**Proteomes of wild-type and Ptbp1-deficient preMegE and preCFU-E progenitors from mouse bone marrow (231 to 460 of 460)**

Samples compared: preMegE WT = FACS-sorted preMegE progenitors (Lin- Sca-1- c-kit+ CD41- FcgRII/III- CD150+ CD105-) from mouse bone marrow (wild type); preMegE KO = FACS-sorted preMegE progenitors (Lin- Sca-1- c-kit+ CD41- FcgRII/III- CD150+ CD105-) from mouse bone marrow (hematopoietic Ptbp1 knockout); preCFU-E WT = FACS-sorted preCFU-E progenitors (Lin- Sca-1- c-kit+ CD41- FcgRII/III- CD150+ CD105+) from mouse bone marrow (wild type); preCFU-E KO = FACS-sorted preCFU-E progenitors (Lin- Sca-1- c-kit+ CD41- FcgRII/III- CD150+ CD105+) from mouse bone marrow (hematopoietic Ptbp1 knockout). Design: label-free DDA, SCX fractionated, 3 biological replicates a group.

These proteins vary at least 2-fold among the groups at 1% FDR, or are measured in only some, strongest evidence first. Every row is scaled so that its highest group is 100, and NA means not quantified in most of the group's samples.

gene	protein_id	description	preMegE WT	preMegE KO	preCFU-E WT	preCFU-E KO
Mrpl1	Q99N96	Large ribosomal subunit protein uL1m	43	32	100	89
Bsg	P18572	Basigin	62	40	93	100
Runx1	Q03347	Runt-related transcription factor 1	100	91	46	37
Msi2	Q920Q6	RNA-binding protein Musashi homolog 2	60	100	32	36
Kif11	Q6P9P6	Kinesin-like protein KIF11	37	33	81	100
Cdkn2aip	Q8BI72	CDKN2A-interacting protein	69	100	49	45
Lonp2	Q9DBN5	Lon protease homolog 2, peroxisomal	26	37	100	69
Cpne2	P59108	Copine-2	74	100	41	54
Actn1	Q7TPR4	Alpha-actinin-1	91	100	42	50
Tmod3	Q9JHJ0	Tropomodulin-3	98	100	53	46
Rps7	P62082	Small ribosomal subunit protein eS7	55	49	100	92
Ankrd13a	Q80UP5	Ankyrin repeat domain-containing protein 13A	81	100	52	42
Mrps10	Q80ZK0	Small ribosomal subunit protein uS10m	34	33	96	100
Znrd2	P56873	Protein ZNRD2	57	47	92	100
Arpc1a	Q9R0Q6	Actin-related protein 2/3 complex subunit 1A	33	56	100	83
Pdk1	Q8BFP9	[Pyruvate dehydrogenase (acetyl-transferring)] kinase isozyme 1, mitochondrial	47	100	37	38
Cpq	Q9WVJ3	Carboxypeptidase Q	58	100	33	35
Uba7	Q9DBK7	Ubiquitin-like modifier-activating enzyme 7	97	100	42	51
Heatr3	Q8BQM4	HEAT repeat-containing protein 3	49	44	83	100
Clptm1	Q8VBZ3	Putative lipid scramblase CLPTM1	49	34	100	93
Rasal3	Q8C2K5	RAS protein activator like-3	82	100	33	36
Mrpl14	Q9D1I6	Large ribosomal subunit protein uL14m	47	35	97	100
Syk	P48025	Tyrosine-protein kinase SYK	100	97	49	49
Hsd17b11	Q9EQ06	Estradiol 17-beta-dehydrogenase 11	72	100	29	33
Elmo1	Q8BPU7	Engulfment and cell motility protein 1	77	100	46	46
Arhgdib	Q61599	Rho GDP-dissociation inhibitor 2	100	88	53	48
Hspd1	P63038	60 kDa heat shock protein, mitochondrial	49	53	94	100
Acap1	Q8K2H4	Arf-GAP with coiled-coil, ANK repeat and PH domain-containing protein 1	83	100	48	50
Cd47	Q61735	Leukocyte surface antigen CD47	100	88	41	40
H1-1	P43275	Histone H1.1	97	100	58	48
Eml2	Q7TNG5	Echinoderm microtubule-associated protein-like 2	84	100	48	49
Acaca	Q5SWU9	Acetyl-CoA carboxylase 1	44	41	91	100
Septin6	Q9R1T4	Septin-6	100	99	48	51
Pdcd4	Q61823	Programmed cell death protein 4	100	72	62	49
Lias	Q99M04	Lipoyl synthase, mitochondrial	36	36	78	100
Gga2	Q6P5E6	ADP-ribosylation factor-binding protein GGA2	40	42	93	100
Gnai2	P08752	Guanine nucleotide-binding protein G(i) subunit alpha-2	87	100	52	46
Kpna1	Q60960	Importin subunit alpha-5	50	32	80	100
Rp2	Q9EPK2	Protein XRP2	100	86	60	36
Stx7	O70439	Syntaxin-7	100	71	50	37
Timm8a1	Q9WVA2	Mitochondrial import inner membrane translocase subunit Tim8 A	62	45	100	81
Prkacb	P68181	cAMP-dependent protein kinase catalytic subunit beta	86	100	53	43
Rps6ka5	Q8C050	Ribosomal protein S6 kinase alpha-5	99	100	54	50
Brix1	Q9DCA5	Ribosome biogenesis protein BRX1 homolog	42	41	100	74
Gusb	P12265	Beta-glucuronidase	95	100	54	40
Cyrib	Q921M7	CYFIP-related Rac1 interactor B	100	88	65	46
Cenpv	Q9CXS4	Centromere protein V	45	78	60	100
Yars2	Q8BYL4	Tyrosine--tRNA ligase, mitochondrial	33	41	100	67
Fam120c	Q8C3F2	Constitutive coactivator of PPAR-gamma-like protein 2	42	100	42	62
Picalm	Q7M6Y3	Phosphatidylinositol-binding clathrin assembly protein	39	46	100	77
Hccs	P53702	Holocytochrome c-type synthase	29	48	89	100
Glrx5	Q80Y14	Glutaredoxin-related protein 5, mitochondrial	48	37	100	75
Kif22	Q3V300	Kinesin-like protein KIF22	41	36	100	71
Rps16	P14131	Small ribosomal subunit protein uS9	51	36	99	100
Pcbp3	P57722	Poly(rC)-binding protein 3	61	100	41	40
Ppp2r5a	Q6PD03	Serine/threonine-protein phosphatase 2A 56 kDa regulatory subunit alpha isoform	65	100	44	33
Osbpl8	B9EJ86	Oxysterol-binding protein-related protein 8	99	100	56	48
Syne3	Q4FZC9	Nesprin-3	100	96	44	45
H4c1	P62806	Histone H4	100	71	54	42
Gbp3	Q61107	Guanylate-binding protein 3	78	100	31	55
Myo1d	Q5SYD0	Unconventional myosin-Id	39	31	100	47
Itga2b	Q9QUM0	Integrin alpha-IIb	100	80	NA	29
Lancl2	Q9JJK2	LanC-like protein 2	81	100	64	48
Ftsj3	Q9DBE9	pre-rRNA 2'-O-ribose RNA methyltransferase FTSJ3	48	45	100	100
Vasp	P70460	Vasodilator-stimulated phosphoprotein	100	85	45	53
Pes1	Q9EQ61	Pescadillo homolog	45	42	85	100
Creb1	Q01147	Cyclic AMP-responsive element-binding protein 1	94	100	53	46
Xpo7	Q9EPK7	Exportin-7	100	98	47	50
Prkcd	P28867	Protein kinase C delta type	98	100	52	48
Aarsd1	Q3THG9	Alanyl-tRNA editing protein Aarsd1	51	44	90	100
Lbr	Q3U9G9	Delta(14)-sterol reductase LBR	96	100	46	63
Rbm19	Q8R3C6	Probable RNA-binding protein 19	49	46	100	92
Gstt2	Q61133	Glutathione S-transferase theta-2	53	100	37	33
S100a13	P97352	Protein S100-A13	98	100	47	49
Kctd1	Q5M956	BTB/POZ domain-containing protein KCTD1	100	97	48	45
Coq3	Q8BMS4	Ubiquinone biosynthesis O-methyltransferase, mitochondrial	31	100	88	NA
Utp3	Q9JI13	Something about silencing protein 10	63	40	94	100
Ecd	Q9CS74	Protein ecdysoneless homolog	36	NA	100	90
Was	P70315	Actin nucleation-promoting factor WAS	91	100	44	58
Diaph1	O08808	Protein diaphanous homolog 1	95	100	46	42
Dgkz	Q80UP3	Diacylglycerol kinase zeta	100	78	56	45
Hnrnpa1	P49312	Heterogeneous nuclear ribonucleoprotein A1	78	49	100	96
Atp1b3	P97370	Sodium/potassium-transporting ATPase subunit beta-3	100	99	48	58
Dock8	Q8C147	Dedicator of cytokinesis protein 8	92	100	44	54
Ybx1	P62960	Y-box-binding protein 1	50	53	90	100
H2-D1/H2-L	P01899	H-2 class I histocompatibility antigen, D-B alpha chain	81	100	49	62
Plin3	Q9DBG5	Perilipin-3	100	70	40	42
Arhgap18	Q8K0Q5	Rho GTPase-activating protein 18	63	100	45	39
Reps2	Q80XA6	RalBP1-associated Eps domain-containing protein 2	34	NA	100	68
Ttll12	Q3UDE2	Tubulin--tyrosine ligase-like protein 12	56	49	100	89
Akr1b10	G5E895	aldose reductase	100	82	49	46
Ss18	Q62280	Protein SSXT	100	89	54	50
Anxa11	P97384	Annexin A11	82	100	50	55
Utp23	Q9CX11	rRNA-processing protein UTP23 homolog	31	100	59	52
Etv6	P97360	Transcription factor ETV6	56	100	40	40
Cutc	Q9D8X1	Copper homeostasis protein cutC homolog	76	100	40	53
Gfm1	Q8K0D5	Elongation factor G, mitochondrial	49	59	84	100
Rps18	P62270	Small ribosomal subunit protein uS13	44	45	81	100
Gabpb1	Q00420	GA-binding protein subunit beta-1	100	69	48	38
Rnpep	Q8VCT3	Aminopeptidase B	84	100	47	64
Rpl27a	P14115	Large ribosomal subunit protein uL15	32	40	100	59
Fpgs	P48760	Folylpolyglutamate synthase, mitochondrial	35	46	92	100
Muc13	P19467	Mucin-13	100	77	50	42
Ubap2	Q91VX2	Ubiquitin-associated protein 2	56	42	91	100
Spn	P15702	Leukosialin	100	90	42	64
Fyb1	O35601	FYN-binding protein 1	100	94	54	49
Tsfm	Q9CZR8	Elongation factor Ts, mitochondrial	37	40	85	100
Lmna	P48678	Prelamin-A/C	48	57	82	100
Spin1	Q61142	Spindlin-1	76	100	36	45
Arap1	Q4LDD4	Arf-GAP with Rho-GAP domain, ANK repeat and PH domain-containing protein 1	90	100	62	46
Rnasel	Q05921	2-5A-dependent ribonuclease	92	100	49	44
Gna13	P27601	Guanine nucleotide-binding protein subunit alpha-13	100	91	38	57
Pdcd2	P46718	Programmed cell death protein 2	59	39	100	100
Cdk5	P49615	Cyclin-dependent kinase 5	80	100	45	54
Lipe	P54310	Hormone-sensitive lipase	100	72	56	35
Fabp5	Q05816	Fatty acid-binding protein 5	86	100	44	72
Cst7	O89098	Cystatin-F	100	71	35	43
Clip2	Q9Z0H8	CAP-Gly domain-containing linker protein 2	77	100	39	43
Col6a1	Q04857	Collagen alpha-1(VI) chain	56	100	33	47
C2cd5	Q7TPS5	C2 domain-containing protein 5	48	100	42	33
Poldip2	Q91VA6	Polymerase delta-interacting protein 2	45	61	100	93
Psmb6	Q60692	Proteasome subunit beta type-6	59	46	100	98
Pgm2l1	Q8CAA7	Glucose 1,6-bisphosphate synthase	97	100	45	41
Mrps22	Q9CXW2	Small ribosomal subunit protein mS22	48	47	96	100
Ndufs2	Q91WD5	NADH dehydrogenase [ubiquinone] iron-sulfur protein 2, mitochondrial	41	59	84	100
Nmd3	Q99L48	60S ribosomal export protein NMD3	43	42	100	75
Lsp1	P19973	Lymphocyte-specific protein 1	100	85	35	NA
Znf512	Q69Z99	Zinc finger protein 512	100	94	58	43
Apbb1ip	Q8R5A3	Amyloid beta A4 precursor protein-binding family B member 1-interacting protein	51	45	100	92
Grsf1	Q8C5Q4	G-rich sequence factor 1	49	42	98	100
Npm3	Q9CPP0	Nucleoplasmin-3	64	50	100	91
Tgm2	P21981	Protein-glutamine gamma-glutamyltransferase 2	75	100	47	45
Rps6ka3	P18654	Ribosomal protein S6 kinase alpha-3	100	89	57	50
Gfm2	Q8R2Q4	Ribosome-releasing factor 2, mitochondrial	48	34	100	96
Rpl17	Q9CPR4	Large ribosomal subunit protein uL22	52	45	100	78
Btaf1	E9QAE3	B-TFIID TATA-box binding protein associated factor 1	56	47	100	100
Vps26a	P40336	Vacuolar protein sorting-associated protein 26A	61	100	56	37
Skap2	Q3UND0	Src kinase-associated phosphoprotein 2	96	100	48	49
Tarbp1	E9Q368	tRNA (guanosine(18)-2'-O)-methyltransferase TARBP1	38	35	100	71
Ctsc	P97821	Dipeptidyl peptidase 1	100	72	46	44
Cand2	Q6ZQ73	Cullin-associated NEDD8-dissociated protein 2	100	59	37	NA
Msra	Q9D6Y7	Mitochondrial peptide methionine sulfoxide reductase	81	100	55	48
Wdr75	Q3U821	WD repeat-containing protein 75	47	48	98	100
Akap1	O08715	A-kinase anchor protein 1, mitochondrial	47	44	100	80
Lsg1	Q3UM18	Large subunit GTPase 1 homolog	49	44	88	100
Srgap2	Q91Z67	SLIT-ROBO Rho GTPase-activating protein 2	100	73	50	37
Cyfip2	Q5SQX6	Cytoplasmic FMR1-interacting protein 2	96	100	55	49
Aqr	Q8CFQ3	RNA helicase aquarius	46	68	100	94
Chmp5	Q9D7S9	Charged multivesicular body protein 5	100	74	72	46
Mrpl48	Q8JZS9	Large ribosomal subunit protein mL48	46	37	100	96
Pitpna	P53810	Phosphatidylinositol transfer protein alpha isoform	84	100	41	60
Cdkn2aipnl	Q9D211	CDKN2AIP N-terminal-like protein	47	37	96	100
Ncln	Q8VCM8	BOS complex subunit NCLN	40	44	100	98
Esf1	Q3V1V3	ESF1 homolog	48	59	86	100
Eif6	O55135	Eukaryotic translation initiation factor 6	64	38	100	97
Hemgn	Q9ERZ0	Hemogen	100	92	48	46
Dlgap4	B1AZP2	Disks large-associated protein 4	77	100	56	44
Usp48	Q3V0C5	Ubiquitin carboxyl-terminal hydrolase 48	100	68	74	50
Cdc123	Q8CII2	Translation initiation factor eIF2 assembly protein	54	43	88	100
Ctsz	Q9WUU7	Cathepsin Z	87	100	46	50
Thbs4	Q9Z1T2	Thrombospondin-4	74	100	43	45
Dap3	Q9ER88	Small ribosomal subunit protein mS29	47	65	100	88
Ddx54	Q8K4L0	ATP-dependent RNA helicase DDX54	56	42	97	100
Utp15	Q8C7V3	U3 small nucleolar RNA-associated protein 15 homolog	47	52	100	77
Rps26	P62855	Small ribosomal subunit protein eS26	50	47	100	100
Ist1	Q9CX00	IST1 homolog	100	60	67	42
Niban1	Q3UW53	Protein Niban 1	100	94	40	45
Srbd1	Q497V5	S1 RNA-binding domain-containing protein 1	78	100	45	51
Rpl19	P84099	Large ribosomal subunit protein eL19	51	49	100	83
Smn1	P97801	Survival motor neuron protein	47	52	78	100
Stk38	Q91VJ4	Serine/threonine-protein kinase 38	100	92	53	43
Nop53	Q8BK35	Ribosome biogenesis protein NOP53	39	56	100	98
Ehhadh	Q9DBM2	Peroxisomal bifunctional enzyme	44	46	84	100
Rasa3	Q60790	Ras GTPase-activating protein 3	100	79	47	41
Ebna1bp2	Q9D903	Probable rRNA-processing protein EBP2	65	49	100	95
Ccm2	Q8K2Y9	Cerebral cavernous malformations protein 2 homolog	100	75	52	41
Glb1	P23780	Beta-galactosidase	73	100	59	47
Abracl	Q4KML4	Costars family protein ABRACL	93	100	42	60
Plcb3	P51432	1-phosphatidylinositol 4,5-bisphosphate phosphodiesterase beta-3	100	76	40	54
Isyna1	Q9JHU9	Inositol-3-phosphate synthase 1	49	51	94	100
Nol9	Q3TZX8	Polynucleotide 5'-hydroxyl-kinase NOL9	57	47	92	100
Gid8	Q9D7M1	Glucose-induced degradation protein 8 homolog	NA	39	100	41
Rps10	P63325	Small ribosomal subunit protein eS10	55	49	89	100
Ttc27	Q8CD92	Tetratricopeptide repeat protein 27	61	48	100	85
Isca1	Q9D924	Iron-sulfur cluster assembly 1 homolog, mitochondrial	60	43	100	90
Zfp740	D3Z4S9	Zinc finger protein 740	100	87	57	49
Igtp	Q9DCE9	Immunity-related GTPase family M protein 3	67	84	42	100
Wdfy4	E9Q2M9	WD repeat- and FYVE domain-containing protein 4	85	100	51	48
Grpel1	Q99LP6	GrpE protein homolog 1, mitochondrial	51	44	79	100
Znf800	Q0VEE6	Zinc finger protein 800	51	47	100	88
Tbc1d9b	Q5SVR0	TBC1 domain family member 9B	66	100	43	51
Ppp2r1b	Q7TNP2	Serine/threonine-protein phosphatase 2A 65 kDa regulatory subunit A beta isoform	71	48	100	88
Nfia	Q02780	Nuclear factor 1 A-type	51	42	100	71
Vrk3	Q8K3G5	Serine/threonine-protein kinase VRK3	75	100	48	44
Mrpl3	Q99N95	Large ribosomal subunit protein uL3m	43	49	100	92
Usp36	B1AQJ2	Ubiquitin carboxyl-terminal hydrolase 36	46	55	100	94
Tap2	P36371	Antigen peptide transporter 2	76	100	47	61
Btf3l4	Q9CQH7	Transcription factor BTF3 homolog 4	100	83	52	47
Polr1g	Q76KJ5	DNA-directed RNA polymerase I subunit RPA34	69	45	100	75
Tcf3	P15806	Transcription factor E2-alpha	53	47	81	100
Ythdf2	Q91YT7	YTH domain-containing family protein 2	55	45	100	84
Uqcrfs1	Q9CR68	Cytochrome b-c1 complex subunit Rieske, mitochondrial	55	47	77	100
Nipsnap1	O55125	Protein NipSnap homolog 1	80	100	58	47
Mtif2	Q91YJ5	Translation initiation factor IF-2, mitochondrial	44	55	100	77
Orc2	Q60862	Origin recognition complex subunit 2	45	55	91	100
Eral1	Q9CZU4	GTPase Era, mitochondrial	44	NA	92	100
Plxnc1	Q9QZC2	Plexin-C1	100	80	70	48
Rpl22l1	Q9D7S7	Ribosomal protein eL22-like 1	47	66	100	92
Mrps9	Q9D7N3	Small ribosomal subunit protein uS9m	67	47	99	100
Mrps34	Q9JIK9	Small ribosomal subunit protein mS34	45	50	100	73
Swi5	Q8K3D3	DNA repair protein SWI5 homolog	49	51	100	92
H1-5	P43276	Histone H1.5	70	100	61	49
Tpx2	A2APB8	Targeting protein for Xklp2	57	47	100	95
Arl6ip5	Q8R5J9	PRA1 family protein 3	100	88	51	47
Rpl32	P62911	Large ribosomal subunit protein eL32	46	54	90	100
Dtymk	P97930	Thymidylate kinase	100	77	97	48
Ptcd3	Q14C51	Small ribosomal subunit protein mS39	67	46	100	99
P10404	P10404	MLV-related proviral Env polyprotein	100	49	74	85
Asl	Q91YI0	Argininosuccinate lyase	93	100	62	48
Slc1a5	P51912	Neutral amino acid transporter B(0)	89	48	91	100
Ddx51	Q6P9R1	ATP-dependent RNA helicase DDX51	60	48	100	84
Rbbp9	O88851	Serine hydrolase RBBP9	100	98	49	54
Med29	Q9DB91	Mediator of RNA polymerase II transcription subunit 29	48	55	100	81
Clybl	Q8R4N0	Citramalyl-CoA lyase, mitochondrial	50	63	100	81
Hk3	Q3TRM8	Hexokinase-3	47	100	NA	NA
Hsdl2	Q2TPA8	Hydroxysteroid dehydrogenase-like protein 2	50	51	100	83
Nol6	Q8R5K4	Nucleolar protein 6	56	50	100	94
Mrpl37	Q921S7	Large ribosomal subunit protein mL37	48	60	91	100
Rad51ap1	Q8C551	RAD51-associated protein 1	67	48	82	100
Ankrd52	Q8BTI7	Serine/threonine-protein phosphatase 6 regulatory ankyrin repeat subunit C	49	NA	90	100